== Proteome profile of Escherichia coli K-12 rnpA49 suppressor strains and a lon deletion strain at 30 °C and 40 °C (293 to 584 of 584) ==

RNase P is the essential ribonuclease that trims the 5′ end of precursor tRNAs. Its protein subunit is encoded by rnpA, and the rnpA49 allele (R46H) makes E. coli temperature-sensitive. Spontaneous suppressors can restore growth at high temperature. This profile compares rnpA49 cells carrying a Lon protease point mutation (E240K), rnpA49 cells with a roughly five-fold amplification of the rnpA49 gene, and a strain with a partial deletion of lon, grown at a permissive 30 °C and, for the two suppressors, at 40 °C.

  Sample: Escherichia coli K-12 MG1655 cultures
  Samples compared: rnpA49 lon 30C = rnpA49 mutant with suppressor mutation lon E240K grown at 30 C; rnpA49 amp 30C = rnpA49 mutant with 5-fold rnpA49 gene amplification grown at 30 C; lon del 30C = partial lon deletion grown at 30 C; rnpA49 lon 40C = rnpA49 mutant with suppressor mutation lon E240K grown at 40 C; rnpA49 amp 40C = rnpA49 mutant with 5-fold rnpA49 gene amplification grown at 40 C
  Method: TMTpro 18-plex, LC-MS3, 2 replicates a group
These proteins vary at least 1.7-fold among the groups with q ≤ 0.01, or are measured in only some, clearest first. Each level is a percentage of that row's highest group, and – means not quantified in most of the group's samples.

gene	protein	rnpA49 lon 30C	rnpA49 amp 30C	lon del 30C	rnpA49 lon 40C	rnpA49 amp 40C
dppA	Dipeptide-binding protein	52	100	50	55	93
digH	Glycosyl hydrolase DigH	46	46	43	100	79
mcrC	Type IV methyl-directed restriction enzyme EcoKMcrBC	82	100	94	37	72
pcm	Protein-L-isoaspartate O-methyltransferase	53	58	49	100	100
pitA	Low-affinity inorganic phosphate transporter PitA	78	81	100	46	45
btuB	Vitamin B12 transporter BtuB	81	100	69	40	59
fimB	Type 1 fimbriae regulatory protein FimB	61	62	100	42	80
rlmC	23S rRNA (uracil(747)-C(5))-methyltransferase RlmC	57	40	73	100	64
yihI	Der GTPase-activating protein YihI	64	100	89	45	93
cstA	Peptide transporter CstA	48	100	40	48	81
rlmB	23S rRNA (guanosine-2'-O-)-methyltransferase RlmB	80	74	49	100	81
fabA	3-hydroxydecanoyl-[acyl-carrier-protein] dehydratase	64	46	53	100	58
eptB	Kdo(2)-lipid A phosphoethanolamine 7''-transferase	89	99	100	60	47
yggX	Probable Fe(2+)-trafficking protein	53	41	57	100	65
yhbW	Luciferase-like monooxygenase	83	47	100	66	32
greB	Transcription elongation factor GreB	49	51	48	100	76
ilvE	Branched-chain-amino-acid aminotransferase	51	72	47	88	100
rbbA	Ribosome-associated ATPase	40	59	40	80	100
yjhG	D-xylonate dehydratase YjhG	52	100	40	54	77
rbsD	D-ribose pyranase	42	100	91	33	87
entF	Enterobactin synthase component F	86	100	62	45	70
metE	5-methyltetrahydropteroyltriglutamate--homocysteine methyltransferase	100	86	95	58	42
argD	Acetylornithine/succinyldiaminopimelate aminotransferase	53	100	49	47	98
fdoH	Formate dehydrogenase-O iron-sulfur subunit	66	100	63	36	56
ampH	D-alanyl-D-alanine-carboxypeptidase/endopeptidase AmpH	91	82	100	42	57
narH	Respiratory nitrate reductase 1 beta chain	100	47	75	96	40
csdA	Cysteine desulfurase CsdA	64	52	41	100	74
leuA	2-isopropylmalate synthase	42	47	45	100	71
coaA	Pantothenate kinase	72	92	100	48	58
surE	5'/3'-nucleotidase SurE	66	97	100	46	88
aldB	Aldehyde dehydrogenase B	61	100	48	58	89
rpoH	RNA polymerase sigma factor RpoH	58	57	100	51	45
rfbC	dTDP-4-dehydrorhamnose 3,5-epimerase	87	83	100	49	47
mdoB	Phosphoglycerol transferase I	77	85	100	45	61
yoaC	Uncharacterized protein YoaC	62	100	68	32	35
fadJ	Fatty acid oxidation complex subunit alpha	54	100	51	54	92
thrA	Bifunctional aspartokinase/homoserine dehydrogenase 1	81	100	51	85	96
adhP	Alcohol dehydrogenase, propanol-preferring	76	56	100	70	52
yjgM	Uncharacterized N-acetyltransferase YjgM	45	54	44	78	100
yadG	Uncharacterized ABC transporter ATP-binding protein YadG	88	53	100	80	45
cysI	Sulfite reductase [NADPH] hemoprotein beta-component	65	100	67	51	74
ghrA	Glyoxylate/hydroxypyruvate reductase A	64	63	50	100	89
trmA	tRNA/tmRNA (uracil-C(5))-methyltransferase	77	97	100	52	66
modA	Molybdate-binding protein ModA	96	100	45	100	96
rlmH	Ribosomal RNA large subunit methyltransferase H	91	77	100	64	49
ubiG	Ubiquinone biosynthesis O-methyltransferase	80	59	100	60	50
narZ	Respiratory nitrate reductase 2 alpha chain	55	100	54	51	87
wecG	UDP-N-acetyl-D-mannosaminuronic acid transferase	72	100	73	51	77
rlmF	Ribosomal RNA large subunit methyltransferase F	86	63	100	60	49
obgE	GTPase ObgE/CgtA	63	100	64	48	79
rnm	5'-3' exoribonuclease Rnm	92	89	100	44	45
ybjL	Putative transport protein YbjL	61	71	50	76	100
hipA	Serine/threonine-protein kinase toxin HipA	55	54	53	100	99
trhO	tRNA uridine(34) hydroxylase	100	76	88	75	47
intZ	Prophage integrase IntZ	100	74	90	61	45
proX	Glycine betaine/proline betaine-binding periplasmic protein	86	66	100	51	44
speG	Spermidine N(1)-acetyltransferase	65	62	49	87	100
yfcD	Uncharacterized Nudix hydrolase YfcD	65	46	62	100	69
zwf	Glucose-6-phosphate 1-dehydrogenase	82	54	84	100	58
thrC	Threonine synthase	83	100	51	84	82
sad	Succinate semialdehyde dehydrogenase [NAD(P)+] Sad	100	49	94	100	56
mutY	Adenine DNA glycosylase	89	76	100	58	47
ydjG	NADH-specific methylglyoxal reductase	49	73	43	74	100
yhbS	Uncharacterized N-acetyltransferase YhbS	62	57	51	100	73
nadE	NH(3)-dependent NAD(+) synthetase	62	52	59	100	69
yheT	Putative esterase YheT	78	71	100	41	43
sucD	Succinate--CoA ligase [ADP-forming] subunit alpha	65	100	54	71	94
rhlB	ATP-dependent RNA helicase RhlB	74	100	69	50	64
wbbI	Beta-1,6-galactofuranosyltransferase WbbI	100	94	94	54	60
nth	Endonuclease III	100	72	91	63	50
thrP	Threonine/serine transporter ThrP	60	100	81	48	75
eutC	Ethanolamine ammonia-lyase small subunit	52	45	45	100	67
sbp	Sulfate-binding protein	57	100	54	59	94
ygeR	Uncharacterized lipoprotein YgeR	61	60	55	100	100
ycfH	Uncharacterized metal-dependent hydrolase YcfH	82	65	100	51	55
cpdB	2',3'-cyclic-nucleotide 2'-phosphodiesterase/3'-nucleotidase	56	81	56	73	100
poxB	Pyruvate dehydrogenase [ubiquinone]	73	54	100	73	52
dtd	D-aminoacyl-tRNA deacylase	55	65	50	100	89
yigL	Pyridoxal phosphate phosphatase YigL	90	100	97	52	58
pxpC	5-oxoprolinase subunit C	76	45	73	100	65
mtlA	PTS system mannitol-specific EIICBA component	55	100	65	57	83
maoP	Macrodomain Ori protein	53	59	46	80	100
nhaB	Na(+)/H(+) antiporter NhaB	88	72	49	100	84
fdhE	Protein FdhE	60	98	77	52	100
mqsA	Antitoxin MqsA	58	47	60	100	76
dppF	Dipeptide transport ATP-binding protein DppF	52	94	48	61	100
ygiS	Probable deoxycholate-binding periplasmic protein YgiS	54	100	47	70	100
sodC	Superoxide dismutase [Cu-Zn]	95	45	100	92	40
phoA	Alkaline phosphatase	48	39	39	92	100
htpX	Protease HtpX	40	43	37	100	76
ptsH	Phosphocarrier protein HPr	72	57	100	61	54
yebC	Probable transcriptional regulatory protein YebC	87	69	100	61	53
katE	Catalase HPII	100	51	99	78	41
iap	Alkaline phosphatase isozyme conversion protein	59	77	42	86	100
arnA	Bifunctional polymyxin resistance protein ArnA	60	100	68	47	83
rluB	Ribosomal large subunit pseudouridine synthase B	100	90	71	59	51
ade	Adenine deaminase	42	63	45	42	100
mscL	Large-conductance mechanosensitive channel	67	64	44	100	73
glsA1	Glutaminase 1	43	77	100	35	48
fhuF	Ferric siderophore reductase	36	41	100	42	37
rlmN	Dual-specificity RNA methyltransferase RlmN	100	82	69	62	50
cueR	HTH-type transcriptional regulator CueR	46	57	68	95	100
carA	Carbamoyl phosphate synthase small chain	83	100	70	59	47
cysJ	Sulfite reductase [NADPH] flavoprotein alpha-component	61	100	64	53	75
fdoI	Formate dehydrogenase, cytochrome b556(fdo) subunit	81	100	63	44	83
suhB	Nus factor SuhB	90	93	100	53	47
sucC	Succinate--CoA ligase [ADP-forming] subunit beta	67	100	57	71	96
proV	Glycine betaine/proline betaine transport system ATP-binding protein ProV	76	63	100	56	53
prpB	2-methylisocitrate lyase	50	100	54	51	90
pspF	Psp operon transcriptional activator	55	53	54	100	97
betI	HTH-type transcriptional regulator BetI	96	100	93	55	53
dolP	Outer membrane lipoprotein DolP	67	57	52	100	80
proP	Proline/betaine transporter	87	81	52	100	68
puuC	NADP/NAD-dependent aldehyde dehydrogenase PuuC	51	100	49	49	86
aaeR	HTH-type transcriptional activator AaeR	59	59	51	100	87
cysP	Thiosulfate-binding protein	62	100	54	66	94
pdhR	Pyruvate dehydrogenase complex repressor	42	74	55	41	100
ansB	L-asparaginase 2	85	75	44	100	78
eptC	Phosphoethanolamine transferase EptC	77	100	67	48	78
nuoF	NADH-quinone oxidoreductase subunit F	78	91	100	56	72
yiiQ	Uncharacterized protein YiiQ	77	97	100	52	59
pdeL	Cyclic di-GMP phosphodiesterase PdeL	50	54	50	59	100
yffB	Protein YffB	56	73	49	87	100
dnaK	Chaperone protein DnaK	64	52	71	100	69
yqhD	NADPH-dependent aldehyde reductase YqhD	74	54	85	100	66
glnS	Glutamine--tRNA ligase	88	71	100	66	55
ybaQ	Uncharacterized HTH-type transcriptional regulator YbaQ	63	49	51	87	100
cutC	PF03932 family protein CutC	63	50	58	100	68
rfbB	dTDP-glucose 4,6-dehydratase 1	88	90	100	53	66
yfeX	Dye-decolorizing peroxidase YfeX	60	49	49	100	97
pntB	NAD(P) transhydrogenase subunit beta	63	67	57	100	99
sufE	Cysteine desulfuration protein SufE	72	42	100	84	37
fumA	Fumarate hydratase class I, aerobic	61	100	49	58	99
rbsB	Ribose import binding protein RbsB	56	100	79	51	76
ptsI	Phosphoenolpyruvate-protein phosphotransferase	68	58	100	59	56
wbbK	Putative glycosyltransferase WbbK	93	93	100	58	57
mgtA	Magnesium-transporting ATPase, P-type 1	78	100	72	48	55
phoR	Phosphate regulon sensor protein PhoR	74	55	55	100	77
ybdR	Uncharacterized zinc-type alcohol dehydrogenase-like protein YbdR	84	61	100	81	52
nadR	Trifunctional NAD biosynthesis/regulator protein NadR	63	57	56	100	82
atpF	ATP synthase subunit b	78	100	79	55	66
mtlD	Mannitol-1-phosphate 5-dehydrogenase	55	100	72	59	73
ompA	Outer membrane protein A	66	50	41	100	67
ydeI	Uncharacterized protein YdeI	78	51	100	89	53
yecM	Protein YecM	76	50	69	100	69
pyrC	Dihydroorotase	71	70	100	51	50
yacC	Uncharacterized protein YacC	85	70	100	58	49
aroA	3-phosphoshikimate 1-carboxyvinyltransferase	97	79	100	51	55
rffG	dTDP-glucose 4,6-dehydratase 2	72	100	73	46	70
oppA	Periplasmic oligopeptide-binding protein OppA	61	100	54	58	94
sodA	Superoxide dismutase [Mn]	79	85	100	55	63
ilvA	L-threonine dehydratase biosynthetic IlvA	67	85	55	95	100
tdcE	PFL-like enzyme TdcE	39	52	61	45	100
gnsB	Protein GnsB	61	52	60	100	80
yncE	Uncharacterized protein YncE	93	100	56	57	79
putA	Bifunctional protein PutA	61	100	78	54	79
yedD	Uncharacterized lipoprotein YedD	64	67	44	98	100
yeaO	Uncharacterized protein YeaO	61	48	63	100	55
dppC	Dipeptide transport system permease protein DppC	49	100	44	56	85
ytfQ	Galactofuranose-binding protein YtfQ	59	100	45	62	81
sppA	Protease 4	88	83	100	61	56
apaH	Bis(5'-nucleosyl)-tetraphosphatase [symmetrical]	87	90	100	55	56
edd	Phosphogluconate dehydratase	66	48	100	48	49
dppD	Dipeptide transport ATP-binding protein DppD	56	100	55	60	100
acnB	Aconitate hydratase B	70	100	60	54	82
uxuB	D-mannonate oxidoreductase	59	79	55	99	100
purB	Adenylosuccinate lyase	89	69	100	71	56
frmB	S-formylglutathione hydrolase FrmB	100	89	79	52	48
ydjF	Uncharacterized HTH-type transcriptional regulator YdjF	63	52	71	100	94
wbbJ	Putative lipopolysaccharide biosynthesis O-acetyl transferase WbbJ	100	100	99	56	57
agp	Glucose-1-phosphatase	74	100	57	73	97
atpG	ATP synthase gamma chain	77	100	86	53	68
crl	Sigma factor-binding protein Crl	68	100	70	50	69
nanM	N-acetylneuraminate epimerase	45	88	42	54	100
ugpC	sn-glycerol-3-phosphate import ATP-binding protein UgpC	58	100	47	47	78
appA	Phytase AppA	51	50	100	58	53
mlaF	Intermembrane phospholipid transport system ATP-binding protein MlaF	71	58	73	100	75
wecE	dTDP-4-amino-4,6-dideoxygalactose transaminase	81	100	72	47	74
radA	DNA repair protein RadA	57	53	61	100	76
metF	5,10-methylenetetrahydrofolate reductase	96	100	70	70	49
pdeN	Probable cyclic di-GMP phosphodiesterase PdeN	87	83	100	48	70
ptsG	PTS system glucose-specific EIICB component	82	68	100	48	55
epmA	Elongation factor P--(R)-beta-lysine ligase	92	71	100	58	54
yceI	Protein YceI	70	100	82	50	77
sdhB	Succinate dehydrogenase iron-sulfur subunit	69	100	57	61	94
ygbI	Uncharacterized HTH-type transcriptional regulator YgbI	71	63	54	100	90
dhaK	PEP-dependent dihydroxyacetone kinase, dihydroxyacetone-binding subunit DhaK	75	82	100	56	61
nuoE	NADH-quinone oxidoreductase subunit E	70	77	100	51	67
topB	DNA topoisomerase 3	75	63	100	56	51
ytfJ	Uncharacterized protein YtfJ	63	100	49	47	79
uxuA	Mannonate dehydratase	54	74	49	100	75
yfiF	Uncharacterized tRNA/rRNA methyltransferase YfiF	86	54	100	64	48
puuD	Gamma-glutamyl-gamma-aminobutyrate hydrolase PuuD	45	100	53	44	73
purL	Phosphoribosylformylglycinamidine synthase	88	100	94	57	77
gph	Phosphoglycolate phosphatase	59	56	47	100	91
entH	Proofreading thioesterase EntH	91	100	69	55	54
gntK	Thermoresistant gluconokinase	61	68	100	51	64
groES	Co-chaperonin GroES	58	57	72	100	84
grxD	Glutaredoxin 4	72	50	82	100	55
lhgD	L-2-hydroxyglutarate dehydrogenase	72	100	46	68	96
wecF	TDP-N-acetylfucosamine:lipid II N-acetylfucosaminyltransferase	75	100	96	54	77
metAS	Homoserine O-succinyltransferase	51	56	50	100	66
rfbX	Putative O-antigen transporter	95	77	100	63	43
fadI	3-ketoacyl-CoA thiolase	56	100	57	66	99
zntA	Zinc/cadmium/lead-transporting P-type ATPase	55	66	64	100	87
xylB	Xylulose kinase	57	86	57	76	100
ccmE	Cytochrome c-type biogenesis protein CcmE	62	54	69	100	84
wecD	dTDP-fucosamine acetyltransferase	80	100	76	49	66
ubiD	3-octaprenyl-4-hydroxybenzoate carboxy-lyase	61	100	54	66	90
tatD	3'-5' ssDNA/RNA exonuclease TatD	75	100	78	56	67
murB	UDP-N-acetylenolpyruvoylglucosamine reductase	88	92	100	53	67
yhjJ	Protein YhjJ	56	53	66	100	67
tcyP	L-cystine transporter TcyP	81	54	82	100	60
dgcJ	Probable diguanylate cyclase DgcJ	62	55	74	97	100
ycbZ	Putative Lon protease homolog	96	100	97	57	61
comR	HTH-type transcriptional repressor ComR	70	52	69	100	85
yjbQ	UPF0047 protein YjbQ	90	55	95	100	65
lptM	LPS-assembly lipoprotein LptM	57	68	56	78	100
hexR	HTH-type transcriptional regulator HexR	58	82	100	57	78
mutT	8-oxo-dGTP diphosphatase	94	87	100	53	53
cyaA	Adenylate cyclase	61	85	53	61	100
dadA	D-amino acid dehydrogenase	61	94	54	68	100
yehS	Uncharacterized protein YehS	100	89	90	62	57
hisQ	Histidine/lysine/arginine/ornithine transport system permease protein HisQ	63	92	49	65	100
dnaC	Replicative helicase loader DnaC	64	59	57	100	89
dcd	dCTP deaminase	65	63	55	99	100
srlD	Sorbitol-6-phosphate 2-dehydrogenase	81	79	100	50	64
yjbD	Uncharacterized protein YjbD	82	100	84	57	63
dtpB	Dipeptide and tripeptide permease B	50	49	52	100	64
lptC	Lipopolysaccharide export system protein LptC	61	100	53	59	87
barA	Signal transduction histidine-protein kinase BarA	86	100	95	51	74
yhbO	Protein/nucleic acid deglycase 2	82	54	100	95	51
yihM	Uncharacterized protein YihM	56	94	100	51	87
dgcP	Diguanylate cyclase DgcP	78	100	78	56	82
uspA	Universal stress protein A	64	69	52	100	89
yidR	Uncharacterized protein YidR	69	67	100	56	51
ydiY	Uncharacterized protein YdiY	86	100	57	46	58
ycbB	Probable L,D-transpeptidase YcbB	85	55	83	100	53
paeA	Polyamine export protein	81	66	55	100	80
dcuA	C4-dicarboxylate transporter DcuA	70	60	57	100	78
pntA	NAD(P) transhydrogenase subunit alpha	60	58	56	100	87
cnoX	Chaperedoxin	63	55	59	100	77
sdaC	Serine transporter SdaC	61	51	100	55	53
glnA	Glutamine synthetase	86	93	100	55	78
fre	NAD(P)H-flavin reductase	74	100	76	55	77
fruA	PTS system fructose-specific EIIB'BC component	63	59	100	60	53
eutB	Ethanolamine ammonia-lyase large subunit	72	54	60	100	84
yeiE	Uncharacterized HTH-type transcriptional regulator YeiE	96	76	100	64	49
amiC	N-acetylmuramoyl-L-alanine amidase AmiC	64	71	56	99	100
rcnB	Nickel/cobalt homeostasis protein RcnB	63	59	57	100	92
glsA2	Glutaminase 2	77	55	70	100	83
hisJ	Histidine-binding periplasmic protein	67	86	54	84	100
gabD	Succinate-semialdehyde dehydrogenase [NADP(+)] GabD	65	100	53	67	83
gstA	Glutathione S-transferase GstA	74	69	48	100	68
uspF	Universal stress protein F	70	100	54	85	90
yeeN	Probable transcriptional regulatory protein YeeN	92	75	100	55	69
pncC	Nicotinamide-nucleotide amidohydrolase PncC	54	61	64	100	100
kptA	RNA 2'-phosphotransferase	89	81	54	100	78
cydB	Cytochrome bd-I ubiquinol oxidase subunit 2	79	47	78	100	56
zraR	Transcriptional regulatory protein ZraR	51	60	52	100	92
fhuC	Iron(3+)-hydroxamate import ATP-binding protein FhuC	85	92	100	55	91
mlaC	Intermembrane phospholipid transport system binding protein MlaC	64	57	74	100	73
cobT	Nicotinate-nucleotide--dimethylbenzimidazole phosphoribosyltransferase	62	73	57	100	97
mrdA	Peptidoglycan D,D-transpeptidase MrdA	80	69	100	54	59
ykgE	Uncharacterized protein YkgE	65	87	56	86	100
ybhC	Putative acyl-CoA thioester hydrolase YbhC	68	54	67	100	79
yqgF	Putative pre-16S rRNA nuclease	100	79	93	64	56
nuoB	NADH-quinone oxidoreductase subunit B	81	89	100	56	75
zntR	HTH-type transcriptional regulator ZntR	68	80	100	52	69
argB	Acetylglutamate kinase	59	86	51	75	100
rfbD	dTDP-4-dehydrorhamnose reductase	87	89	100	54	67
yihL	Uncharacterized HTH-type transcriptional regulator YihL	68	85	100	55	74
ybdL	Methionine aminotransferase	75	55	51	100	60
potB	Spermidine/putrescine transport system permease protein PotB	100	87	99	51	52
sdaB	L-serine dehydratase 2	60	56	100	90	99
mlaD	Intermembrane phospholipid transport system binding protein MlaD	65	56	61	100	75
slmA	Nucleoid occlusion factor SlmA	65	53	66	100	72
mepS	Murein DD-endopeptidase MepS/Murein LD-carboxypeptidase	62	53	63	100	71
queF	NADPH-dependent 7-cyano-7-deazaguanine reductase	85	74	100	56	66
lpoB	Penicillin-binding protein activator LpoB	70	65	54	100	90
tsaC	Threonylcarbamoyl-AMP synthase	80	85	57	100	89
rsxG	Ion-translocating oxidoreductase complex subunit G	85	75	100	69	54
rpsC	Small ribosomal subunit protein uS3	77	79	100	67	57
tsgA	Protein TsgA	93	53	100	83	93
gpsA	Glycerol-3-phosphate dehydrogenase [NAD(P)+]	77	100	91	56	81
mcrB	Type IV methyl-directed restriction enzyme EcoKMcrB subunit	69	98	65	57	100
dkgB	Methylglyoxal reductase DkgB	61	56	63	100	70
fepC	Ferric enterobactin transport ATP-binding protein FepC	86	100	56	67	68
oppF	Oligopeptide transport ATP-binding protein OppF	89	100	92	57	82
ppiC	Peptidyl-prolyl cis-trans isomerase C	77	100	72	57	80
lysA	Diaminopimelate decarboxylase	85	80	57	100	92
yeaH	UPF0229 protein YeaH	82	100	89	57	62